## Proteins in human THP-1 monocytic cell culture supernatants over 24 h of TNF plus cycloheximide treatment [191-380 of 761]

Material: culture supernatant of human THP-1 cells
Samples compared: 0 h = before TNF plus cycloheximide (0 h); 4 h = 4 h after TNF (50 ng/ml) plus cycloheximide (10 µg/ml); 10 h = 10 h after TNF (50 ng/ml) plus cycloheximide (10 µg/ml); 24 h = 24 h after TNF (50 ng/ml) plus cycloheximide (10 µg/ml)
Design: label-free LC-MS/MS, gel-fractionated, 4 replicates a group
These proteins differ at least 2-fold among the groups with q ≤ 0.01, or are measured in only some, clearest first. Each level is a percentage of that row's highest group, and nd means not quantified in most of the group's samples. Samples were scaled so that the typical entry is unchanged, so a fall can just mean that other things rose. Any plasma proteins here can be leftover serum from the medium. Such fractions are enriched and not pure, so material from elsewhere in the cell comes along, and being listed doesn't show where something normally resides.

GSTM3 Glutathione S-transferase Mu 3	0 h = 100, 4 h = 82, 10 h = 44, 24 h = 33
NEO1 Neogenin	0 h = 24, 4 h = 100, 10 h = 55, 24 h = 64
CPD Carboxypeptidase D	0 h = 17, 4 h = 100, 10 h = 67, 24 h = 99
NAGLU Alpha-N-acetylglucosaminidase	0 h = 100, 4 h = 13, 10 h = 51, 24 h = nd
NQO1 NAD(P)H dehydrogenase [quinone] 1	0 h = 100, 4 h = 78, 10 h = 44, 24 h = 21
ADGRL2 Adhesion G protein-coupled receptor L2	0 h = 25, 4 h = 100, 10 h = 86, 24 h = 88
RAB8B Ras-related protein Rab-8B	0 h = 16, 4 h = 95, 10 h = 100, 24 h = 62
HINT1 Adenosine 5'-monophosphoramidase HINT1	0 h = 16, 4 h = 85, 10 h = 96, 24 h = 100
ARHGDIB Rho GDP-dissociation inhibitor 2	0 h = 28, 4 h = 100, 10 h = 73, 24 h = 62
HLA-C HLA class I histocompatibility antigen, C alpha chain	0 h = nd, 4 h = 41, 10 h = 100, 24 h = 22
SORT1 Sortilin	0 h = 24, 4 h = 81, 10 h = 100, 24 h = 24
LRG1 Leucine-rich alpha-2-glycoprotein	0 h = 100, 4 h = 30, 10 h = nd, 24 h = 18
STOM Stomatin	0 h = 26, 4 h = 89, 10 h = 100, 24 h = 55
OXSR1 Serine/threonine-protein kinase OSR1	0 h = 14, 4 h = 24, 10 h = 44, 24 h = 100
COL3A1 Collagen alpha-1(III) chain	0 h = 100, 4 h = 77, 10 h = 42, 24 h = 32
SSRP1 FACT complex subunit SSRP1	0 h = 69, 4 h = 22, 10 h = 53, 24 h = 100
CLINT1 Clathrin interactor 1	0 h = nd, 4 h = 17, 10 h = 100, 24 h = 74
HSD17B10 3-hydroxyacyl-CoA dehydrogenase type-2	0 h = 99, 4 h = 100, 10 h = 64, 24 h = 28
APP Amyloid-beta precursor protein	0 h = 100, 4 h = 68, 10 h = 45, 24 h = 32
CLPP ATP-dependent Clp protease proteolytic subunit, mitochondrial	0 h = 100, 4 h = 86, 10 h = 55, 24 h = 28
ATP1B3 Sodium/potassium-transporting ATPase subunit beta-3	0 h = 29, 4 h = 100, 10 h = 99, 24 h = 82
RAB13 Ras-related protein Rab-13	0 h = 21, 4 h = 100, 10 h = 71, 24 h = 64
STXBP2 Syntaxin-binding protein 2	0 h = 21, 4 h = 54, 10 h = 53, 24 h = 100
SF1 Splicing factor 1	0 h = 33, 4 h = 33, 10 h = 49, 24 h = 100
EIF3J Eukaryotic translation initiation factor 3 subunit J	0 h = 17, 4 h = 42, 10 h = 100, 24 h = 18
INSR Insulin receptor	0 h = 20, 4 h = 100, 10 h = 78, 24 h = 75
H4C1 Histone H4	0 h = 29, 4 h = 52, 10 h = 99, 24 h = 100
SFPQ Splicing factor, proline- and glutamine-rich	0 h = 52, 4 h = 36, 10 h = 76, 24 h = 100
USP39 Ubiquitin carboxyl-terminal hydrolase 39	0 h = 27, 4 h = nd, 10 h = 20, 24 h = 100
HPF1 Histone PARylation factor 1	0 h = 100, 4 h = 77, 10 h = 29, 24 h = 44
PSMC5 26S proteasome regulatory subunit 8	0 h = 100, 4 h = 65, 10 h = 54, 24 h = 26
DSG2 Desmoglein-2	0 h = 67, 4 h = 57, 10 h = 100, 24 h = 23
DDAH1 N(G),N(G)-dimethylarginine dimethylaminohydrolase 1	0 h = 25, 4 h = 90, 10 h = 100, 24 h = 52
RPL38 Large ribosomal subunit protein eL38	0 h = nd, 4 h = 77, 10 h = 100, 24 h = 20
CBX5 Chromobox protein homolog 5	0 h = 29, 4 h = 48, 10 h = 100, 24 h = 87
LTA4H Leukotriene A-4 hydrolase	0 h = 22, 4 h = 13, 10 h = 31, 24 h = 100
SUPT5H Transcription elongation factor SPT5	0 h = 46, 4 h = 26, 10 h = 34, 24 h = 100
UBXN1 UBX domain-containing protein 1	0 h = 100, 4 h = 68, 10 h = 17, 24 h = 36
HSP90AA1 Heat shock protein HSP 90-alpha	0 h = 58, 4 h = 35, 10 h = 100, 24 h = 53
TWF1 Twinfilin-1	0 h = 25, 4 h = 21, 10 h = 53, 24 h = 100
AGT Angiotensinogen	0 h = 100, 4 h = 42, 10 h = 33, 24 h = 51
RHOA Transforming protein RhoA	0 h = 33, 4 h = 83, 10 h = 100, 24 h = 59
RTRAF RNA transcription, translation and transport factor protein	0 h = 19, 4 h = 48, 10 h = 62, 24 h = 100
NME2 Nucleoside diphosphate kinase B	0 h = 15, 4 h = 44, 10 h = 100, 24 h = 22
XRCC5 X-ray repair cross-complementing protein 5	0 h = 59, 4 h = 37, 10 h = 50, 24 h = 100
RPS25 Small ribosomal subunit protein eS25	0 h = 16, 4 h = 26, 10 h = 100, 24 h = 15
STAG2 Cohesin subunit SA-2	0 h = 17, 4 h = 17, 10 h = 24, 24 h = 100
SMARCC1 SWI/SNF complex subunit SMARCC1	0 h = 44, 4 h = 29, 10 h = 25, 24 h = 100
RPS15A Small ribosomal subunit protein uS8	0 h = 21, 4 h = 22, 10 h = 100, 24 h = 11
MT-CO2 Cytochrome c oxidase subunit 2	0 h = 17, 4 h = 100, 10 h = 76, 24 h = 31
IGF2BP1 Insulin-like growth factor 2 mRNA-binding protein 1	0 h = 55, 4 h = 100, 10 h = 23, 24 h = 22
UNC45A Protein unc-45 homolog A	0 h = 100, 4 h = 59, 10 h = 86, 24 h = 20
EEF1A1/EEF1A1P5 Elongation factor 1-alpha 1	0 h = 100, 4 h = 78, 10 h = 62, 24 h = 31
PUF60 Poly(U)-binding-splicing factor PUF60	0 h = 17, 4 h = 19, 10 h = 36, 24 h = 100
POLR2A DNA-directed RNA polymerase II subunit RPB1	0 h = 17, 4 h = nd, 10 h = nd, 24 h = 100
DPY30 Protein dpy-30 homolog	0 h = 100, 4 h = 31, 10 h = 26, 24 h = 63
PRPF19 Pre-mRNA-processing factor 19	0 h = 12, 4 h = 18, 10 h = 31, 24 h = 100
SF3B6 Splicing factor 3B subunit 6	0 h = 42, 4 h = 24, 10 h = 40, 24 h = 100
CLASP2 CLIP-associating protein 2	0 h = 23, 4 h = 72, 10 h = 59, 24 h = 100
PSMD2 26S proteasome non-ATPase regulatory subunit 2	0 h = 94, 4 h = 33, 10 h = 100, 24 h = 26
COMP Cartilage oligomeric matrix protein	0 h = 100, 4 h = 47, 10 h = 83, 24 h = 18
ITGA4 Integrin alpha-4	0 h = 25, 4 h = 86, 10 h = 100, 24 h = 92
SMC1A Structural maintenance of chromosomes protein 1A	0 h = 28, 4 h = 32, 10 h = 61, 24 h = 100
STAM2 Signal transducing adapter molecule 2	0 h = nd, 4 h = nd, 10 h = 23, 24 h = 100
CTSB Cathepsin B	0 h = 100, 4 h = 86, 10 h = 40, 24 h = 24
GPC4 Glypican-4	0 h = 26, 4 h = 100, 10 h = 63, 24 h = 47
RAB8A Ras-related protein Rab-8A	0 h = 19, 4 h = 100, 10 h = 78, 24 h = 54
HSPH1 Heat shock protein 105 kDa	0 h = 100, 4 h = 57, 10 h = 37, 24 h = 38
UBAP2L Ubiquitin-associated protein 2-like	0 h = 21, 4 h = 70, 10 h = 100, 24 h = 46
EMILIN2 EMILIN-2	0 h = 100, 4 h = 43, 10 h = 35, 24 h = 21
SAAL1 Protein SAAL1	0 h = 56, 4 h = 41, 10 h = 27, 24 h = 100
IDH3A Isocitrate dehydrogenase [NAD] subunit alpha, mitochondrial	0 h = 94, 4 h = 99, 10 h = 100, 24 h = 26
PSMD10 26S proteasome non-ATPase regulatory subunit 10	0 h = 14, 4 h = 84, 10 h = 100, 24 h = 26
EWSR1 RNA-binding protein EWS	0 h = 78, 4 h = 32, 10 h = 47, 24 h = 100
ZNF207 BUB3-interacting and GLEBS motif-containing protein ZNF207	0 h = 30, 4 h = 39, 10 h = 61, 24 h = 100
SAMHD1 Deoxynucleoside triphosphate triphosphohydrolase SAMHD1	0 h = 100, 4 h = 44, 10 h = 40, 24 h = 26
IQGAP1 Ras GTPase-activating-like protein IQGAP1	0 h = 59, 4 h = 100, 10 h = 93, 24 h = 42
SUPT16H FACT complex subunit SPT16	0 h = 45, 4 h = 27, 10 h = 30, 24 h = 100
ASPSCR1 Tether containing UBX domain for GLUT4	0 h = 22, 4 h = nd, 10 h = nd, 24 h = 100
VDAC1 Non-selective voltage-gated ion channel VDAC1	0 h = 30, 4 h = 100, 10 h = 97, 24 h = 80
MYO18A Unconventional myosin-XVIIIa	0 h = 18, 4 h = 100, 10 h = 25, 24 h = 53
XRN2 5'-3' exoribonuclease 2	0 h = 39, 4 h = 19, 10 h = 100, 24 h = 82
SKIC8 Superkiller complex protein 8	0 h = 100, 4 h = 57, 10 h = 35, 24 h = 34
ABCE1 ATP-binding cassette sub-family E member 1	0 h = 23, 4 h = 84, 10 h = 100, 24 h = 81
XPO4 Exportin-4	0 h = 50, 4 h = 40, 10 h = 30, 24 h = 100
ASF1B Histone chaperone ASF1B	0 h = 100, 4 h = 49, 10 h = 32, 24 h = 48
PDCD10 Programmed cell death protein 10	0 h = 22, 4 h = 100, 10 h = 53, 24 h = 86
USP5 Ubiquitin carboxyl-terminal hydrolase 5	0 h = 100, 4 h = 41, 10 h = 42, 24 h = 34
RCN1 Reticulocalbin-1	0 h = 100, 4 h = 66, 10 h = 33, 24 h = 39
ELANE Neutrophil elastase	0 h = 90, 4 h = 70, 10 h = 100, 24 h = 18
XPOT Exportin-T	0 h = 100, 4 h = 78, 10 h = 90, 24 h = 31
IL1RN Interleukin-1 receptor antagonist protein	0 h = 100, 4 h = 48, 10 h = 22, 24 h = 28
CNOT1 CCR4-NOT transcription complex subunit 1	0 h = 17, 4 h = 34, 10 h = 70, 24 h = 100
MTHFD1 C-1-tetrahydrofolate synthase, cytoplasmic	0 h = 87, 4 h = 95, 10 h = 100, 24 h = 30
KDM1A Lysine-specific histone demethylase 1A	0 h = 72, 4 h = 29, 10 h = 95, 24 h = 100
DYNC1H1 Cytoplasmic dynein 1 heavy chain 1	0 h = 31, 4 h = 88, 10 h = 100, 24 h = 57
RHEB GTP-binding protein Rheb	0 h = 41, 4 h = 84, 10 h = 100, 24 h = 30
ARG1 Arginase-1	0 h = 100, 4 h = 35, 10 h = 23, 24 h = 33
NSUN2 RNA cytosine C(5)-methyltransferase NSUN2	0 h = 100, 4 h = 22, 10 h = nd, 24 h = nd
GANAB Neutral alpha-glucosidase AB	0 h = 100, 4 h = 94, 10 h = 87, 24 h = 33
AIFM1 Apoptosis-inducing factor 1, mitochondrial	0 h = 28, 4 h = 24, 10 h = 40, 24 h = 100
C4A/C4B Complement C4-A	0 h = 100, 4 h = 55, 10 h = 31, 24 h = 39
UCK2 Uridine-cytidine kinase 2	0 h = 100, 4 h = 70, 10 h = 22, 24 h = 25
POSTN Periostin	0 h = 100, 4 h = 64, 10 h = 36, 24 h = 26
GLTP Glycolipid transfer protein	0 h = 100, 4 h = 23, 10 h = 39, 24 h = nd
EIF4G1 Eukaryotic translation initiation factor 4 gamma 1	0 h = 37, 4 h = 95, 10 h = 94, 24 h = 100
PPP1CA Serine/threonine-protein phosphatase PP1-alpha catalytic subunit	0 h = 48, 4 h = 80, 10 h = 100, 24 h = 26
SNRPA U1 small nuclear ribonucleoprotein A	0 h = 37, 4 h = 37, 10 h = 71, 24 h = 100
EIF4A1 Eukaryotic initiation factor 4A-I	0 h = 100, 4 h = 79, 10 h = 42, 24 h = 32
LONP1 Lon protease homolog, mitochondrial	0 h = 55, 4 h = 99, 10 h = 100, 24 h = 19
SYTL1 Synaptotagmin-like protein 1	0 h = nd, 4 h = 19, 10 h = 100, 24 h = 30
PTPRS Receptor-type tyrosine-protein phosphatase S	0 h = 27, 4 h = 100, 10 h = 61, 24 h = 55
CPSF6 Cleavage and polyadenylation specificity factor subunit 6	0 h = 63, 4 h = 31, 10 h = 42, 24 h = 100
NUDT1 Oxidized purine nucleoside triphosphate hydrolase	0 h = 100, 4 h = 56, 10 h = 31, 24 h = 41
LAGE3 EKC/KEOPS complex subunit LAGE3	0 h = 95, 4 h = 35, 10 h = 29, 24 h = 100
GTF2F1 General transcription factor IIF subunit 1	0 h = 35, 4 h = 23, 10 h = 24, 24 h = 100
CORO7 Coronin-7	0 h = 46, 4 h = 100, 10 h = 22, 24 h = 22
CAND1 Cullin-associated NEDD8-dissociated protein 1	0 h = 46, 4 h = 45, 10 h = 44, 24 h = 100
NAE1 NEDD8-activating enzyme E1 regulatory subunit	0 h = 13, 4 h = 27, 10 h = nd, 24 h = 100
BLVRB Flavin reductase (NADPH)	0 h = 56, 4 h = 100, 10 h = 23, 24 h = 21
GNS N-acetylglucosamine-6-sulfatase	0 h = 95, 4 h = 32, 10 h = 100, 24 h = 22
PIP4K2A Phosphatidylinositol 5-phosphate 4-kinase type-2 alpha	0 h = 43, 4 h = 100, 10 h = 60, 24 h = 30
NCBP1 Nuclear cap-binding protein subunit 1	0 h = nd, 4 h = 18, 10 h = 100, 24 h = nd
COL5A1 Collagen alpha-1(V) chain	0 h = 100, 4 h = 55, 10 h = 32, 24 h = 31
DCTN1 Dynactin subunit 1	0 h = 26, 4 h = 97, 10 h = 100, 24 h = 73
HERC5 E3 ISG15--protein ligase HERC5	0 h = 100, 4 h = 38, 10 h = 20, 24 h = 71
CELF2 CUGBP Elav-like family member 2	0 h = 30, 4 h = 32, 10 h = 25, 24 h = 100
TBL1XR1 F-box-like/WD repeat-containing protein TBL1XR1	0 h = 26, 4 h = 41, 10 h = 100, 24 h = 55
RAB6A Ras-related protein Rab-6A	0 h = 19, 4 h = 68, 10 h = 65, 24 h = 100
KPNB1 Importin subunit beta-1	0 h = 100, 4 h = 42, 10 h = 87, 24 h = 55
RANBP3 Ran-binding protein 3	0 h = 36, 4 h = 40, 10 h = 45, 24 h = 100
DDX18 ATP-dependent RNA helicase DDX18	0 h = 39, 4 h = 26, 10 h = 33, 24 h = 100
EIF4H Eukaryotic translation initiation factor 4H	0 h = 100, 4 h = 49, 10 h = 27, 24 h = 48
PARP1 Poly [ADP-ribose] polymerase 1	0 h = 52, 4 h = 41, 10 h = 52, 24 h = 100
LGALS7 Galectin-7	0 h = 100, 4 h = 46, 10 h = nd, 24 h = 16
LCP1 Plastin-2	0 h = 46, 4 h = 49, 10 h = 53, 24 h = 100
RARS1 Arginine--tRNA ligase, cytoplasmic	0 h = 24, 4 h = 38, 10 h = 62, 24 h = 100
PYGB Glycogen phosphorylase, brain form	0 h = 53, 4 h = 21, 10 h = 100, 24 h = 18
IDE Insulin-degrading enzyme	0 h = 54, 4 h = 86, 10 h = 100, 24 h = 20
SEC22B Vesicle-trafficking protein SEC22b	0 h = 39, 4 h = 46, 10 h = 55, 24 h = 100
SAP18 Histone deacetylase complex subunit SAP18	0 h = 100, 4 h = 53, 10 h = 27, 24 h = 45
HNRNPUL1 Heterogeneous nuclear ribonucleoprotein U-like protein 1	0 h = 100, 4 h = 40, 10 h = 89, 24 h = 32
UGP2 UTP--glucose-1-phosphate uridylyltransferase	0 h = 38, 4 h = 48, 10 h = 60, 24 h = 100
FKBP1A Peptidyl-prolyl cis-trans isomerase FKBP1A	0 h = 28, 4 h = 60, 10 h = 82, 24 h = 100
OPA1 Dynamin-like GTPase OPA1, mitochondrial	0 h = nd, 4 h = 22, 10 h = 100, 24 h = 31
HLA-B HLA class I histocompatibility antigen, B alpha chain	0 h = 32, 4 h = 72, 10 h = 100, 24 h = 51
GFUS GDP-L-fucose synthase	0 h = 41, 4 h = 55, 10 h = 100, 24 h = 22
ARHGEF1 Rho guanine nucleotide exchange factor 1	0 h = 27, 4 h = 82, 10 h = 80, 24 h = 100
H2AC18/H2AC20/H2AC11/… Histone H2A type 2-A	0 h = 62, 4 h = 33, 10 h = 51, 24 h = 100
RAB14 Ras-related protein Rab-14	0 h = 36, 4 h = 98, 10 h = 94, 24 h = 100
FLII Protein flightless-1 homolog	0 h = 33, 4 h = 100, 10 h = 59, 24 h = 30
AKR1C1 Aldo-keto reductase family 1 member C1	0 h = 100, 4 h = 84, 10 h = 32, 24 h = 61
EIF1AX/EIF1AY Eukaryotic translation initiation factor 1A, X-chromosomal	0 h = 100, 4 h = 93, 10 h = 92, 24 h = 30
ARCN1 Coatomer subunit delta	0 h = 37, 4 h = 71, 10 h = 73, 24 h = 100
CCNH Cyclin-H	0 h = 70, 4 h = 31, 10 h = 23, 24 h = 100
HSP90AB1 Heat shock protein HSP 90-beta	0 h = 73, 4 h = 43, 10 h = 100, 24 h = 53
CHI3L1 Chitinase-3-like protein 1	0 h = 100, 4 h = 79, 10 h = 51, 24 h = 29
ENSA Alpha-endosulfine	0 h = 100, 4 h = 57, 10 h = 25, 24 h = 27
FN1 Fibronectin	0 h = 100, 4 h = 52, 10 h = 39, 24 h = 36
TMOD3 Tropomodulin-3	0 h = 19, 4 h = 69, 10 h = 84, 24 h = 100
CMTM6 CKLF-like MARVEL transmembrane domain-containing protein 6	0 h = 17, 4 h = 23, 10 h = 100, 24 h = 19
GRHPR Glyoxylate reductase/hydroxypyruvate reductase	0 h = 100, 4 h = 80, 10 h = 54, 24 h = 39
STAM Signal transducing adapter molecule 1	0 h = 45, 4 h = 30, 10 h = 29, 24 h = 100
MTREX Exosome RNA helicase MTR4	0 h = 50, 4 h = 27, 10 h = 48, 24 h = 100
PDCD4 Programmed cell death protein 4	0 h = 29, 4 h = 52, 10 h = 100, 24 h = 41
SMARCC2 SWI/SNF complex subunit SMARCC2	0 h = 35, 4 h = 31, 10 h = 39, 24 h = 100
ACAT1 Acetyl-CoA acetyltransferase, mitochondrial	0 h = 100, 4 h = 94, 10 h = 90, 24 h = 46
P3H1 Prolyl 3-hydroxylase 1	0 h = 95, 4 h = 34, 10 h = 100, 24 h = 29
RPL7A Large ribosomal subunit protein eL8	0 h = 82, 4 h = 100, 10 h = 88, 24 h = 27
RPS6 Small ribosomal subunit protein eS6	0 h = 39, 4 h = 70, 10 h = 100, 24 h = 23
TKT Transketolase	0 h = 61, 4 h = 45, 10 h = 56, 24 h = 100
NRAS GTPase NRas	0 h = 37, 4 h = 95, 10 h = 100, 24 h = 65
MSN Moesin	0 h = 40, 4 h = 91, 10 h = 100, 24 h = 99
APOBEC3C DNA dC->dU-editing enzyme APOBEC-3C	0 h = 100, 4 h = 61, 10 h = 28, 24 h = 56
FEN1 Flap endonuclease 1	0 h = 100, 4 h = 37, 10 h = 31, 24 h = 51
PICALM Phosphatidylinositol-binding clathrin assembly protein	0 h = nd, 4 h = 32, 10 h = 50, 24 h = 100
SET/SETSIP Protein SET	0 h = 77, 4 h = 39, 10 h = 50, 24 h = 100
MFAP4 Microfibril-associated glycoprotein 4	0 h = 100, 4 h = 62, 10 h = 38, 24 h = 21
NUDCD3 NudC domain-containing protein 3	0 h = 43, 4 h = 27, 10 h = 33, 24 h = 100
PSMD7 26S proteasome non-ATPase regulatory subunit 7	0 h = 40, 4 h = 59, 10 h = 100, 24 h = 24
RAB3GAP2 Rab3 GTPase-activating protein non-catalytic subunit	0 h = 48, 4 h = 100, 10 h = 25, 24 h = 61
PSMC4 26S proteasome regulatory subunit 6B	0 h = 100, 4 h = 26, 10 h = 22, 24 h = 25
SNAP23 Synaptosomal-associated protein 23	0 h = 27, 4 h = 100, 10 h = 66, 24 h = 50
MTHFD2 Bifunctional methylenetetrahydrofolate dehydrogenase/cyclohydrolase, mitochondrial	0 h = 74, 4 h = 100, 10 h = 57, 24 h = 24
ACIN1 Apoptotic chromatin condensation inducer in the nucleus	0 h = nd, 4 h = 33, 10 h = nd, 24 h = 100
SNRPB/SNRPN Small nuclear ribonucleoprotein-associated proteins B and B'	0 h = 48, 4 h = 38, 10 h = 58, 24 h = 100
BDH2 Dehydrogenase/reductase SDR family member 6	0 h = 69, 4 h = 100, 10 h = 81, 24 h = 34
MACROH2A1 Core histone macro-H2A.1	0 h = 44, 4 h = 45, 10 h = 47, 24 h = 100
PSMD11 26S proteasome non-ATPase regulatory subunit 11	0 h = 100, 4 h = 70, 10 h = 51, 24 h = 31
RPL14 Large ribosomal subunit protein eL14	0 h = 80, 4 h = 80, 10 h = 100, 24 h = 35